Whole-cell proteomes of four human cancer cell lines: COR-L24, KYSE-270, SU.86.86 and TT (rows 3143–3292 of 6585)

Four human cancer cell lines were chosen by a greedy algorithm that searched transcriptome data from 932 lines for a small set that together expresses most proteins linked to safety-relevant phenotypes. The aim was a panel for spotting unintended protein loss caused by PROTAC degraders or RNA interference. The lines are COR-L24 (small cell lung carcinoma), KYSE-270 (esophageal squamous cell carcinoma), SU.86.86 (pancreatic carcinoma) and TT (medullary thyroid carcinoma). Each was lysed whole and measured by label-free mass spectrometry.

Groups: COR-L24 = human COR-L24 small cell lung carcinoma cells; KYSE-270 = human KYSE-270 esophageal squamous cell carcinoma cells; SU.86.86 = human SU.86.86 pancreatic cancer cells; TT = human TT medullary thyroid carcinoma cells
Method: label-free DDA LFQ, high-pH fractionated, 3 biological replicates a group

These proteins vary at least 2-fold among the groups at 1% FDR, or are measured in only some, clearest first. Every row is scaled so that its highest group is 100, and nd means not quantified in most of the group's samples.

gene,name,COR-L24,KYSE-270,SU.86.86,TT
COPG2,Coatomer subunit gamma-2,90,46,33,100
USP48,Ubiquitin carboxyl-terminal hydrolase 48,38,96,100,26
KSR1,Kinase suppressor of Ras 1,100,12,nd,15
AGPS,"Alkyldihydroxyacetonephosphate synthase, peroxisomal",33,57,100,40
HYPK,Huntingtin-interacting protein K,100,20,44,35
POP7,Ribonuclease P protein subunit p20,72,74,100,18
MLLT3,Protein AF-9,11,nd,100,nd
NHERF1,Na(+)/H(+) exchange regulatory cofactor NHE-RF1,100,68,30,31
GNS,N-acetylglucosamine-6-sulfatase,29,34,43,100
SRSF6,Serine/arginine-rich splicing factor 6,30,100,93,60
RNF168,E3 ubiquitin-protein ligase RNF168,71,100,21,nd
TUBB,Tubulin beta chain,100,21,50,21
UBAC1,Ubiquitin-associated domain-containing protein 1,100,62,nd,6
LMAN2,Vesicular integral-membrane protein VIP36,29,88,100,97
SH3BP1,SH3 domain-binding protein 1,100,39,16,11
NOM1,Nucleolar MIF4G domain-containing protein 1,24,100,91,53
SDSL,Serine dehydratase-like,nd,18,37,100
HEMK2,Methyltransferase HEMK2,24,nd,20,100
LRRC40,Leucine-rich repeat-containing protein 40,100,76,41,31
THNSL1,Threonine synthase-like 1,32,80,47,100
INO80,Chromatin-remodeling ATPase INO80,19,82,90,100
FAM83B,Protein FAM83B,nd,100,24,nd
BCL9,B-cell CLL/lymphoma 9 protein,nd,15,nd,100
LRRC20,Leucine-rich repeat-containing protein 20,100,21,67,45
MRPS33,Small ribosomal subunit protein mS33,22,100,71,55
TMEM120B,Transmembrane protein 120B,100,10,10,nd
RASAL1,RasGAP-activating-like protein 1,19,68,7,100
UBE2D1,Ubiquitin-conjugating enzyme E2 D1,30,25,15,100
COL6A1,Collagen alpha-1(VI) chain,nd,20,100,nd
BCAT2,"Branched-chain-amino-acid aminotransferase, mitochondrial",27,31,30,100
XRCC4,DNA repair protein XRCC4,24,73,100,53
EXOSC4,Exosome complex component RRP41,28,100,75,39
BTF3L4,Transcription factor BTF3 homolog 4,100,41,23,41
AMMECR1,Nuclear protein AMMECR1,6,100,24,nd
TET1,Methylcytosine dioxygenase TET1,9,87,nd,100
ARMH3,Armadillo-like helical domain-containing protein 3,69,50,16,100
PAK1IP1,p21-activated protein kinase-interacting protein 1,36,100,22,24
DHX35,Probable ATP-dependent RNA helicase DHX35,65,59,100,20
BLOC1S1,Biogenesis of lysosome-related organelles complex 1 subunit 1,93,48,24,100
CAPRIN1,Caprin-1,32,52,100,36
BOLA3,BolA-like protein 3,30,23,41,100
NDUFB1,NADH dehydrogenase [ubiquinone] 1 beta subcomplex subunit 1,25,68,83,100
ARL5B,ADP-ribosylation factor-like protein 5B,71,21,33,100
POLR1A,DNA-directed RNA polymerase I subunit RPA1,30,100,61,50
PRPF3,U4/U6 small nuclear ribonucleoprotein Prp3,33,100,75,36
CNKSR2,Connector enhancer of kinase suppressor of ras 2,100,17,nd,35
PTCD3,Small ribosomal subunit protein mS39,31,100,84,50
CDH3,Cadherin-3,36,100,22,27
C5orf24,UPF0461 protein C5orf24,51,24,24,100
IL6ST,Interleukin-6 receptor subunit beta,34,34,100,19
SNF8,Vacuolar-sorting protein SNF8,21,17,14,100
CAPZA2,F-actin-capping protein subunit alpha-2,39,33,99,100
RABEP2,Rab GTPase-binding effector protein 2,52,14,23,100
DUSP11,RNA/RNP complex-1-interacting phosphatase,17,100,25,9
FANCI,Fanconi anemia group I protein,89,81,100,28
CASKIN2,Caskin-2,100,13,nd,94
SMU1,WD40 repeat-containing protein SMU1,40,100,53,34
SMARCA1,SWI/SNF-related matrix-associated actin-dependent regulator of chromatin subfamily A member 1,59,66,33,100
HDAC5,Histone deacetylase 5,100,nd,nd,6
ELAVL3,ELAV-like protein 3,100,nd,nd,21
ALG2,"Alpha-1,3/1,6-mannosyltransferase ALG2",100,29,62,31
DYNC1LI1,Cytoplasmic dynein 1 light intermediate chain 1,100,33,32,45
CAV2,Caveolin-2,nd,27,100,nd
DNAJB12,DnaJ homolog subfamily B member 12,31,86,100,85
EPC1,Enhancer of polycomb homolog 1,54,100,19,83
TMEM33,Transmembrane protein 33,25,56,100,69
CA11,Carbonic anhydrase-related protein 11,9,nd,nd,100
IPO9,Importin-9,84,38,26,100
TMLHE,"Trimethyllysine dioxygenase, mitochondrial",23,56,97,100
RABGAP1,Rab GTPase-activating protein 1,100,84,27,72
DCAF8,DDB1- and CUL4-associated factor 8,20,15,30,100
TOP2A,DNA topoisomerase 2-alpha,42,100,65,34
ACOT11,Acyl-coenzyme A thioesterase 11,12,100,57,nd
RPL26,Large ribosomal subunit protein uL24,32,63,100,48
CD99L2,CD99 antigen-like protein 2,22,17,nd,100
ZNFX1,NFX1-type zinc finger-containing protein 1,62,33,100,12
RFC4,Replication factor C subunit 4,100,92,50,32
POLR3E,DNA-directed RNA polymerase III subunit RPC5,13,96,100,94
SEC61A1,Protein transport protein Sec61 subunit alpha isoform 1,25,100,95,47
MRPS27,Small ribosomal subunit protein mS27,28,100,75,60
BORCS5,BLOC-1-related complex subunit 5,84,44,20,100
RNF213,E3 ubiquitin-protein ligase RNF213,47,33,100,52
YME1L1,ATP-dependent zinc metalloprotease YME1L1,32,100,93,76
CEP128,Centrosomal protein of 128 kDa,40,96,100,8
NDUFAF4,NADH dehydrogenase [ubiquinone] 1 alpha subcomplex assembly factor 4,28,32,34,100
PHF6,PHD finger protein 6,38,100,43,26
DUS1L,tRNA-dihydrouridine(16/17) synthase [NAD(P)(+)]-like,100,nd,17,8
TSC22D1,TSC22 domain family protein 1,43,14,nd,100
SNX17,Sorting nexin-17,100,21,47,75
NFIC,Nuclear factor 1 C-type,31,100,70,65
KDM2A,Lysine-specific demethylase 2A,27,100,84,33
SLC25A3,Solute carrier family 25 member 3,31,81,100,52
CTBP2,C-terminal-binding protein 2,31,66,100,42
XYLB,Xylulose kinase,100,nd,12,21
RAD18,E3 ubiquitin-protein ligase RAD18,48,95,100,15
NAB1,NGFI-A-binding protein 1,100,27,19,19
ARFIP1,Arfaptin-1,28,29,100,88
INTS9,Integrator complex subunit 9,46,100,49,29
RAB1A,Ras-related protein Rab-1A,27,37,94,100
AP1M1,AP-1 complex subunit mu-1,54,32,27,100
POLR1F,DNA-directed RNA polymerase I subunit RPA43,20,100,76,41
TUBB8/TUBB8B,Tubulin beta-8 chain,100,20,27,4
AADAT,"Kynurenine/alpha-aminoadipate aminotransferase, mitochondrial",11,nd,46,100
DYNC2H1,Cytoplasmic dynein 2 heavy chain 1,100,21,11,5
VPS39,Vam6/Vps39-like protein,100,30,21,94
MRPS16,Small ribosomal subunit protein bS16m,19,100,67,37
CFL1,Cofilin-1,85,30,54,100
ESRP2,Epithelial splicing regulatory protein 2,nd,100,67,32
TAMM41,"Phosphatidate cytidylyltransferase, mitochondrial",39,100,83,24
NIFK,MKI67 FHA domain-interacting nucleolar phosphoprotein,34,97,100,52
ISOC2,Isochorismatase domain-containing protein 2,100,70,20,51
CTNND1,Catenin delta-1,35,72,100,47
EWSR1,RNA-binding protein EWS,45,53,100,29
COTL1,Coactosin-like protein,36,29,88,100
TMED3,Transmembrane emp24 domain-containing protein 3,24,25,70,100
TADA3,Transcriptional adapter 3,55,100,81,20
GLA,Alpha-galactosidase A,20,100,36,89
DCPS,m7GpppX diphosphatase,66,27,100,81
IFT25,Intraflagellar transport protein 25 homolog,100,36,33,16
JPH1,Junctophilin-1,20,35,100,nd
ATAD2B,ATPase family AAA domain-containing protein 2B,100,48,24,50
GNAI1,Guanine nucleotide-binding protein G(i) subunit alpha-1,nd,43,25,100
NDUFA12,NADH dehydrogenase [ubiquinone] 1 alpha subcomplex subunit 12,27,99,84,100
ABCB7,"Iron-sulfur clusters transporter ABCB7, mitochondrial",47,91,28,100
MACO1,Macoilin,27,49,44,100
RPL32,Large ribosomal subunit protein eL32,33,75,100,29
PRSS21,Testisin,nd,100,29,22
MRPS7,Small ribosomal subunit protein uS7m,27,100,90,59
MAGED1,Melanoma-associated antigen D1,52,100,23,78
GLTP,Glycolipid transfer protein,100,25,20,80
DAPK1,Death-associated protein kinase 1,nd,7,100,nd
EXOG,"Nuclease EXOG, mitochondrial",nd,100,15,72
FZD7,Frizzled-7,100,24,17,nd
VPS18,Vacuolar protein sorting-associated protein 18 homolog,60,25,24,100
HNRNPAB,Heterogeneous nuclear ribonucleoprotein A/B,47,73,100,27
PLSCR1,Phospholipid scramblase 1,31,100,94,37
ATRN,Attractin,81,75,27,100
POLD1,DNA polymerase delta catalytic subunit,87,100,63,33
ERC1,ELKS/Rab6-interacting/CAST family member 1,74,72,29,100
LEMD3,Inner nuclear membrane protein Man1,31,77,100,70
MRPS15,Small ribosomal subunit protein uS15m,26,81,100,68
SLC20A2,Sodium-dependent phosphate transporter 2,26,22,100,28
ARHGAP8,Rho GTPase-activating protein 8,14,100,25,10
HSPA14,Heat shock 70 kDa protein 14,100,31,34,30
ESD,S-formylglutathione hydrolase,49,33,28,100
TMED7,Transmembrane emp24 domain-containing protein 7,37,32,72,100
EFNB2,Ephrin-B2,nd,19,100,nd
RPA1,Replication protein A 70 kDa DNA-binding subunit,100,66,57,35
CHPF2,Chondroitin sulfate glucuronyltransferase,22,14,20,100
SNX24,Sorting nexin-24,40,15,16,100